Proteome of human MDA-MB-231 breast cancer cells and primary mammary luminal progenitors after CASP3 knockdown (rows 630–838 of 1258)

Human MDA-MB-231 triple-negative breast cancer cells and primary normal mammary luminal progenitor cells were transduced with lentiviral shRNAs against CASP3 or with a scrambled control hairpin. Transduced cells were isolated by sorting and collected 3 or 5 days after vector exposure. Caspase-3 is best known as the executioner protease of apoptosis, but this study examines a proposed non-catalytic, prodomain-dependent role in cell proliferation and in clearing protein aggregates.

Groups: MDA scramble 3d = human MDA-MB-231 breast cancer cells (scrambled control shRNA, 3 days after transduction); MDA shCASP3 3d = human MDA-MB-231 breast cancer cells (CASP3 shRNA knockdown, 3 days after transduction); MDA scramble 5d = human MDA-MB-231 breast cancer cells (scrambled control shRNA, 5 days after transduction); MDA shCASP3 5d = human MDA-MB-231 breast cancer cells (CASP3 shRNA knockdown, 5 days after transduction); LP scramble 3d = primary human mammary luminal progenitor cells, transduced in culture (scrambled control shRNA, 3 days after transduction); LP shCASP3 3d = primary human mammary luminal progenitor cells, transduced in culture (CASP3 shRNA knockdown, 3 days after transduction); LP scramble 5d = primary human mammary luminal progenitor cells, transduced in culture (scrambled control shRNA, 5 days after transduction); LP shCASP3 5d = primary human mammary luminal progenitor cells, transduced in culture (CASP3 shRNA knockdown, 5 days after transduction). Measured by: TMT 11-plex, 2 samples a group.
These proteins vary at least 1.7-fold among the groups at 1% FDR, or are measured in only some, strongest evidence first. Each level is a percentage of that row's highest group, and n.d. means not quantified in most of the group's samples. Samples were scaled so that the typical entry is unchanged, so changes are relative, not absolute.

gene	accession	protein_name	MDA scramble 3d	MDA shCASP3 3d	MDA scramble 5d	MDA shCASP3 5d	LP scramble 3d	LP shCASP3 3d	LP scramble 5d	LP shCASP3 5d
DPYD	Q12882	Dihydropyrimidine dehydrogenase [NADP(+)]	100	95	90	84	55	67	55	72
LAS1L	Q9Y4W2	Ribosomal biogenesis protein LAS1L	85	89	65	100	52	59	51	62
MOV10	Q9HCE1	Helicase MOV-10	47	44	48	50	86	80	83	100
TFIP11	Q9UBB9	Tuftelin-interacting protein 11	95	93	81	100	58	69	56	67
CACYBP	Q9HB71	Calcyclin-binding protein	91	97	98	100	72	58	71	56
PPAN	Q9NQ55	Suppressor of SWI4 1 homolog	86	84	75	100	54	65	54	60
UQCC2	Q9BRT2	Ubiquinol-cytochrome c reductase complex assembly factor 2	89	100	83	72	51	59	53	59
KIFC1	Q9BW19	Kinesin-like protein KIFC1	99	100	72	82	50	53	51	50
TPM4	P67936	Tropomyosin alpha-4 chain	52	55	56	52	100	79	98	89
HSP90AB1	P08238	Heat shock protein HSP 90-beta	94	100	94	88	84	58	79	57
TAB3	Q8N5C8	TGF-beta-activated kinase 1 and MAP3K7-binding protein 3	53	42	54	48	100	80	88	71
NPM1	P06748	Nucleophosmin	85	91	78	100	60	61	56	56
MND1	Q9BWT6	Meiotic nuclear division protein 1 homolog	98	100	73	86	49	54	49	51
MYD88	Q99836	Myeloid differentiation primary response protein MyD88	54	50	71	56	100	94	99	92
COMMD4	Q9H0A8	COMM domain-containing protein 4	47	49	54	42	90	62	100	52
CEP55	Q53EZ4	Centrosomal protein of 55 kDa	96	100	67	86	52	57	54	59
MAGED2	Q9UNF1	Melanoma-associated antigen D2	73	74	100	87	56	57	55	68
ARL6IP5	O75915	PRA1 family protein 3	47	49	46	42	87	81	100	76
MTHFS	P49914	5-formyltetrahydrofolate cyclo-ligase	52	50	46	58	86	99	85	100
CENPF	P49454	Centromere protein F	100	98	69	81	54	56	53	55
HSD17B4	P51659	Peroxisomal multifunctional enzyme type 2	57	58	70	54	90	92	90	100
TMED9	Q9BVK6	Transmembrane emp24 domain-containing protein 9	56	51	70	49	100	78	99	78
PSAT1	Q9Y617	Phosphoserine aminotransferase	82	88	100	76	69	51	69	44
SH2B3	Q9UQQ2	SH2B adapter protein 3	100	68	80	70	45	47	34	52
LAMP2	P13473	Lysosome-associated membrane glycoprotein 2	61	62	76	47	100	86	100	76
NCL	P19338	Nucleolin	90	100	86	84	69	57	62	53
PIP4K2A	P48426	Phosphatidylinositol 5-phosphate 4-kinase type-2 alpha	86	89	100	87	57	60	57	60
NOTCH2	Q04721	Neurogenic locus notch homolog protein 2	100	66	91	75	48	55	50	56
UFC1	Q9Y3C8	Ubiquitin-fold modifier-conjugating enzyme 1	56	61	60	58	100	87	96	90
SRC	P12931	Proto-oncogene tyrosine-protein kinase Src	55	55	70	55	99	94	98	100
UCHL1	P09936	Ubiquitin carboxyl-terminal hydrolase isozyme L1	60	54	53	89	92	99	87	100
SUCLG2	Q96I99	Succinate--CoA ligase [GDP-forming] subunit beta, mitochondrial	86	96	100	76	55	67	54	71
AASS	Q9UDR5	Alpha-aminoadipic semialdehyde synthase, mitochondrial	98	92	100	97	57	68	57	70
ANAPC16	Q96DE5	Anaphase-promoting complex subunit 16	99	100	84	79	54	62	57	56
MRTFB	Q9ULH7	Myocardin-related transcription factor B	59	58	55	72	99	100	99	100
PC	P11498	Pyruvate carboxylase, mitochondrial	87	85	100	83	56	73	58	75
UFM1	P61960	Ubiquitin-fold modifier 1	56	65	69	47	100	94	97	91
ESF1	Q9H501	ESF1 homolog	85	88	79	100	54	62	54	62
FUBP1	Q96AE4	Far upstream element-binding protein 1	51	71	53	88	84	100	84	98
ARPC3	O15145	Actin-related protein 2/3 complex subunit 3	61	63	65	53	100	84	92	95
LTBP3	Q9NS15	Latent-transforming growth factor beta-binding protein 3	48	42	61	40	100	80	96	95
ACTBL2	Q562R1	Beta-actin-like protein 2	68	71	74	44	95	64	100	61
RIT1	Q92963	GTP-binding protein Rit1	63	69	73	100	54	69	49	78
EDIL3	O43854	EGF-like repeat and discoidin I-like domain-containing protein 3	71	65	100	63	43	46	45	47
NDC80	O14777	Kinetochore protein NDC80 homolog	93	100	58	76	54	50	53	52
NOLC1	Q14978	Nucleolar and coiled-body phosphoprotein 1	89	100	88	95	52	56	51	55
NT5C2	P49902	Cytosolic purine 5'-nucleotidase	53	52	70	55	100	74	100	77
THBD	P07204	Thrombomodulin	95	89	100	82	36	43	27	43
PTS	Q03393	6-pyruvoyl tetrahydrobiopterin synthase	54	62	53	54	99	96	100	98
CTSC	P53634	Dipeptidyl peptidase 1	88	76	100	49	95	88	82	94
MYL9	P24844	Myosin regulatory light polypeptide 9	64	66	50	59	100	93	100	92
PDLIM5	Q96HC4	PDZ and LIM domain protein 5	53	59	51	68	76	95	75	100
TTC38	Q5R3I4	Tetratricopeptide repeat protein 38	100	93	92	84	54	61	54	65
GLRX2	Q9NS18	Glutaredoxin-2, mitochondrial	100	100	79	64	54	50	53	46
CCN2	P29279	CCN family member 2	61	70	100	83	56	50	58	58
MRI1	Q9BV20	Methylthioribose-1-phosphate isomerase	58	54	57	82	78	100	75	94
IBTK	Q9P2D0	Inhibitor of Bruton tyrosine kinase	57	53	53	82	72	100	70	100
PADI2	Q9Y2J8	Protein-arginine deiminase type-2	51	45	49	54	65	96	70	100
HPRT1	P00492	Hypoxanthine-guanine phosphoribosyltransferase	83	90	100	75	60	55	58	52
NUDT5	Q9UKK9	ADP-sugar pyrophosphatase	100	98	91	81	62	56	57	58
ZFAND6	Q6FIF0	AN1-type zinc finger protein 6	44	45	46	55	100	88	98	99
DHX30	Q7L2E3	ATP-dependent RNA helicase DHX30	99	100	83	86	57	66	58	64
NIBAN2	Q96TA1	Protein Niban 2	61	58	78	55	99	82	100	83
NKAP	Q8N5F7	NF-kappa-B-activating protein	72	75	98	100	51	52	59	61
MCM6	Q14566	DNA replication licensing factor MCM6	84	96	57	95	100	90	99	85
CETN3	O15182	Centrin-3	88	99	74	100	47	53	51	63
PTMS	P20962	Parathymosin	57	62	54	70	100	95	91	84
PTMA	P06454	Prothymosin alpha	52	53	48	61	98	80	100	71
RPLP1	P05386	Large ribosomal subunit protein P1	83	99	72	44	100	56	92	51
PSAP	P07602	Prosaposin	54	62	64	49	95	98	96	100
CHAF1B	Q13112	Chromatin assembly factor 1 subunit B	96	100	60	70	66	63	65	54
RNASET2	O00584	Ribonuclease T2	55	54	59	56	98	93	100	93
H1-0	P07305	Histone H1.0	72	75	72	100	48	77	48	87
CUTA	O60888	Protein CutA	89	100	100	62	54	51	56	50
NOP14	P78316	Nucleolar protein 14	90	81	69	100	54	59	55	56
UEVLD	Q8IX04	Ubiquitin-conjugating enzyme E2 variant 3	50	52	42	54	88	77	100	74
COX17	Q14061	Cytochrome c oxidase copper chaperone	47	52	58	58	89	100	89	93
PCLAF	Q15004	PCNA-associated factor	93	100	52	85	51	66	52	52
ANXA4	P09525	Annexin A4	68	72	70	50	98	86	93	100
MSL1	Q68DK7	Male-specific lethal 1 homolog	83	75	66	100	43	64	42	67
DYNC1LI2	O43237	Cytoplasmic dynein 1 light intermediate chain 2	54	55	65	62	100	88	99	91
ABT1	Q9ULW3	Activator of basal transcription 1	80	79	77	100	53	67	55	67
PRDX3	P30048	Thioredoxin-dependent peroxide reductase, mitochondrial	87	100	96	61	52	54	52	54
ZDHHC5	Q9C0B5	Palmitoyltransferase ZDHHC5	90	87	67	100	51	48	50	52
ELL	P55199	RNA polymerase II elongation factor ELL	80	75	77	100	51	66	54	68
YARS1	P54577	Tyrosine--tRNA ligase, cytoplasmic	74	74	100	66	63	60	60	55
TFRC	P02786	Transferrin receptor protein 1	94	84	100	71	53	53	53	50
SERPINB9	P50453	Serpin B9	100	96	94	67	53	59	52	60
MCMBP	Q9BTE3	Mini-chromosome maintenance complex-binding protein	98	100	70	93	59	60	57	58
COX7A2	P14406	Cytochrome c oxidase subunit 7A2, mitochondrial	100	91	99	53	93	92	95	87
PTBP3	O95758	Polypyrimidine tract-binding protein 3	60	44	54	46	97	76	100	69
ARMC6	Q6NXE6	Armadillo repeat-containing protein 6	94	100	76	87	50	57	52	55
ALDH1B1	P30837	Aldehyde dehydrogenase X, mitochondrial	88	100	99	84	60	63	56	69
ARHGEF28	Q8N1W1	Rho guanine nucleotide exchange factor 28	80	85	98	100	57	58	52	63
GPATCH4	Q5T3I0	G patch domain-containing protein 4	79	86	66	100	54	68	50	62
LANCL1	O43813	Glutathione S-transferase LANCL1	49	48	64	47	100	62	93	63
QKI	Q96PU8	KH domain-containing RNA-binding protein QKI	90	100	65	94	54	68	52	65
ACADM	P11310	Medium-chain specific acyl-CoA dehydrogenase, mitochondrial	95	95	100	94	56	63	57	65
UBE2C	O00762	Ubiquitin-conjugating enzyme E2 C	93	100	64	64	55	50	56	50
TMSB10	P63313	Thymosin beta-10	54	58	62	87	100	79	100	79
KIF4A	O95239	Chromosome-associated kinesin KIF4A	99	100	65	88	57	56	58	56
OXCT1	P55809	Succinyl-CoA:3-ketoacid coenzyme A transferase 1, mitochondrial	58	58	56	64	85	100	88	96
TRIM27	P14373	Zinc finger protein RFP	85	70	66	100	35	63	31	76
SCAF1	Q9H7N4	Splicing factor, arginine/serine-rich 19	72	86	81	100	48	53	48	58
CASP6	P55212	Caspase-6	48	47	55	48	100	84	97	86
CDC34	P49427	Ubiquitin-conjugating enzyme E2 R1	56	63	50	65	97	78	100	62
S100A6	P06703	Protein S100-A6	54	52	84	52	85	78	72	100
EIF4EBP2	Q13542	Eukaryotic translation initiation factor 4E-binding protein 2	54	57	47	73	91	98	86	100
FAHD1	Q6P587	Oxaloacetate tautomerase FAHD1, mitochondrial	54	57	62	65	99	91	100	92
RPP30	P78346	Ribonuclease P protein subunit p30	91	100	77	73	46	46	44	51
ZNF185	O15231	Zinc finger protein 185	60	62	57	73	96	93	95	100
PHYHD1	Q5SRE7	Phytanoyl-CoA dioxygenase domain-containing protein 1	97	100	100	76	56	69	55	67
CRTC1	Q6UUV9	CREB-regulated transcription coactivator 1	83	80	84	100	49	56	52	53
DRAP1	Q14919	Dr1-associated corepressor	89	100	83	72	50	59	51	55
ZFC3H1	O60293	Zinc finger C3H1 domain-containing protein	70	63	56	100	38	45	40	47
HLA-B	P01889	HLA class I histocompatibility antigen, B alpha chain	100	72	91	50	78	56	81	53
BASP1	P80723	Brain acid soluble protein 1	67	67	100	87	49	44	53	44
SHB	Q15464	SH2 domain-containing adapter protein B	70	73	68	100	48	68	49	65
PTGR1	Q14914	Prostaglandin reductase 1	49	48	69	55	97	93	100	88
TERF2	Q15554	Telomeric repeat-binding factor 2	72	71	74	100	53	64	51	61
DHX8	Q14562	ATP-dependent RNA helicase DHX8	63	59	55	76	90	100	86	98
FAM32A	Q9Y421	Protein FAM32A	78	82	67	100	48	58	51	53
CCDC9B	Q6ZUT6	Coiled-coil domain-containing protein 9B	46	47	54	59	90	96	89	100
PUDP	Q08623	Pseudouridine-5'-phosphatase	58	62	69	51	99	78	100	75
QNG1	Q5T6V5	Queuosine 5'-phosphate N-glycosylase/hydrolase	76	70	76	100	53	68	55	69
PLGRKT	Q9HBL7	Plasminogen receptor (KT)	62	57	76	52	91	92	100	80
H4C1	P62805	Histone H4	91	100	87	78	59	61	57	64
DIAPH3	Q9NSV4	Protein diaphanous homolog 3	95	100	66	69	66	56	66	53
ICA1	Q05084	Islet cell autoantigen 1	54	55	57	60	80	96	79	100
PPM1F	P49593	Protein phosphatase 1F	100	97	99	85	55	64	58	64
MYLK	Q15746	Myosin light chain kinase, smooth muscle	59	54	61	78	97	88	100	100
DNAJC3	Q13217	DnaJ homolog subfamily C member 3	60	57	67	58	97	91	99	100
KCTD14	Q9BQ13	BTB/POZ domain-containing protein KCTD14	100	95	98	59	64	57	65	53
POLE4	Q9NR33	DNA polymerase epsilon subunit 4	100	65	78	58	77	51	66	47
SPRY4	Q9C004	Protein sprouty homolog 4	99	95	100	91	51	54	54	55
BAD	Q92934	Bcl2-associated agonist of cell death	92	100	72	94	53	56	54	64
MCM5	P33992	DNA replication licensing factor MCM5	85	96	57	100	95	93	94	87
DSN1	Q9H410	Kinetochore-associated protein DSN1 homolog	92	100	83	86	58	58	58	62
CDC42	P60953	Cell division control protein 42 homolog	57	60	67	52	97	76	100	71
TCOF1	Q13428	Treacle protein	100	97	99	88	53	59	54	61
PDCD6	O75340	Programmed cell death protein 6	65	64	60	48	96	82	100	79
SPDL1	Q96EA4	Protein Spindly	90	100	51	99	41	47	42	43
CEP250	Q9BV73	Centrosome-associated protein CEP250	83	85	78	100	52	74	50	71
GCLM	P48507	Glutamate--cysteine ligase regulatory subunit	62	62	62	54	100	83	98	77
CTNNB1	P35222	Catenin beta-1	61	56	58	57	99	82	97	100
LCMT1	Q9UIC8	Leucine carboxyl methyltransferase 1	57	58	60	61	100	85	97	87
AK6	Q9Y3D8	Adenylate kinase isoenzyme 6	92	100	57	88	46	47	46	44
ZFYVE21	Q9BQ24	Zinc finger FYVE domain-containing protein 21	53	50	53	48	99	94	100	95
H1-2	P16403	Histone H1.2	46	55	56	100	38	34	36	41
CNPY2	Q9Y2B0	Protein canopy homolog 2	58	56	56	57	98	89	97	100
BLVRB	P30043	Flavin reductase (NADPH)	58	61	57	55	81	100	80	98
ATXN7L3B	Q96GX2	Ataxin-7-like protein 3B	50	55	49	52	97	70	100	68
GBP2	P32456	Guanylate-binding protein 2	47	47	61	44	70	93	70	100
MAPK13	O15264	Mitogen-activated protein kinase 13	56	57	52	53	99	78	100	80
TDP2	O95551	Tyrosyl-DNA phosphodiesterase 2	86	91	70	100	50	61	50	65
SRSF3	P84103	Serine/arginine-rich splicing factor 3	100	99	91	94	57	72	58	73
AP1B1	Q10567	AP-1 complex subunit beta-1	62	61	69	57	100	77	97	79
ATP6V0D1	P61421	V-type proton ATPase subunit d 1	49	47	47	52	93	92	92	100
TRMT5	Q32P41	tRNA (guanine(37)-N(1))-methyltransferase	95	97	100	76	50	54	54	54
PRR11	Q96HE9	Proline-rich protein 11	100	98	72	91	52	58	55	54
FADS2	O95864	Acyl-CoA 6-desaturase	86	86	58	52	91	48	100	59
DECR1	Q16698	2,4-dienoyl-CoA reductase [(3E)-enoyl-CoA-producing], mitochondrial	67	71	79	57	92	89	85	100
RASA1	P20936	Ras GTPase-activating protein 1	61	56	68	53	99	78	100	97
SEC31A	O94979	Protein transport protein Sec31A	67	63	71	53	100	81	99	80
PHLDB2	Q86SQ0	Pleckstrin homology-like domain family B member 2	58	53	57	68	100	71	100	70
VPS72	Q15906	Vacuolar protein sorting-associated protein 72 homolog	61	57	59	100	51	71	53	69
NXT1	Q9UKK6	NTF2-related export protein 1	100	93	93	92	52	59	55	54
BCAP29	Q9UHQ4	B-cell receptor-associated protein 29	57	56	43	47	91	78	100	78
TIPIN	Q9BVW5	TIMELESS-interacting protein	88	100	65	69	44	54	46	45
KIF23	Q02241	Kinesin-like protein KIF23	99	100	70	86	60	57	60	55
PHF6	Q8IWS0	PHD finger protein 6	93	100	84	93	58	68	58	65
SDF2L1	Q9HCN8	Stromal cell-derived factor 2-like protein 1	59	56	66	66	99	98	100	97
BID	P55957	BH3-interacting domain death agonist	58	55	63	67	81	91	81	100
GPATCH11	Q8N954	G patch domain-containing protein 11	87	91	94	100	56	64	62	68
PPP3R1	P63098	Calcineurin subunit B type 1	57	60	77	52	96	74	100	69
SCAF11	Q99590	Protein SCAF11	76	81	80	100	51	55	48	63
TSG101	Q99816	Tumor susceptibility gene 101 protein	53	57	67	61	100	85	100	81
SP100	P23497	Nuclear autoantigen Sp-100	65	72	100	68	50	49	48	51
ZNF593	O00488	Zinc finger protein 593	68	73	63	100	51	73	48	51
WBP2	Q969T9	WW domain-binding protein 2	57	56	70	56	67	100	66	98
GRN	P28799	Progranulin	72	77	90	88	57	80	57	100
MECP2	P51608	Methyl-CpG-binding protein 2	83	79	100	85	54	63	53	67
NAGA	P17050	Alpha-N-acetylgalactosaminidase	64	69	59	47	92	95	94	100
UPRT	Q96BW1	Uracil phosphoribosyltransferase homolog	82	87	97	100	49	80	57	91
CTU1	Q7Z7A3	Cytoplasmic tRNA 2-thiolation protein 1	91	89	66	100	48	68	49	62
TIMP2	P16035	Metalloproteinase inhibitor 2	68	65	100	88	57	55	60	69
NCAPD2	Q15021	Condensin complex subunit 1	100	90	72	74	58	56	59	53
DNMT1	P26358	DNA (cytosine-5)-methyltransferase 1	93	99	76	100	61	55	62	59
IPO5	O00410	Importin-5	87	78	100	76	56	53	58	51
RPRD1B	Q9NQG5	Regulation of nuclear pre-mRNA domain-containing protein 1B	93	85	100	76	52	55	52	53
LIMS1	P48059	LIM and senescent cell antigen-like-containing domain protein 1	52	54	56	59	98	86	100	85
H2BC3	P33778	Histone H2B type 1-B	70	85	73	100	53	44	46	71
QRSL1	Q9H0R6	Glutamyl-tRNA(Gln) amidotransferase subunit A, mitochondrial	69	68	53	65	100	97	99	97
TRABD	Q9H4I3	TraB domain-containing protein	58	60	52	84	70	96	71	100
FNBP1	Q96RU3	Formin-binding protein 1	91	100	95	90	58	57	59	59
NFKBIZ	Q9BYH8	NF-kappa-B inhibitor zeta	58	54	59	64	100	85	98	82
TAGLN3	Q9UI15	Transgelin-3	52	51	48	57	93	71	100	77
MRGBP	Q9NV56	MRG/MORF4L-binding protein	100	86	92	83	56	61	56	60
GON7	Q9BXV9	EKC/KEOPS complex subunit GON7	86	100	78	58	45	45	43	41
PLEKHA6	Q9Y2H5	Pleckstrin homology domain-containing family A member 6	61	59	54	58	89	90	91	100
EBNA1BP2	Q99848	Probable rRNA-processing protein EBP2	71	73	75	100	60	66	56	60
EHD1	Q9H4M9	EH domain-containing protein 1	79	62	100	56	79	58	79	58
PDIA6	Q15084	Protein disulfide-isomerase A6	51	53	72	54	100	83	86	86
LRRC20	Q8TCA0	Leucine-rich repeat-containing protein 20	96	100	87	86	51	57	56	59
C11orf54	Q9H0W9	Ester hydrolase C11orf54	90	90	100	74	54	56	56	56
ZMPSTE24	O75844	CAAX prenyl protease 1 homolog	77	64	65	44	84	55	100	54
OVCA2	Q8WZ82	Esterase OVCA2	51	50	43	53	75	100	82	91
TTK	P33981	Dual specificity protein kinase TTK	99	100	69	83	51	50	53	53
SLC25A24	Q6NUK1	Mitochondrial adenyl nucleotide antiporter SLC25A24	84	100	52	97	61	76	63	78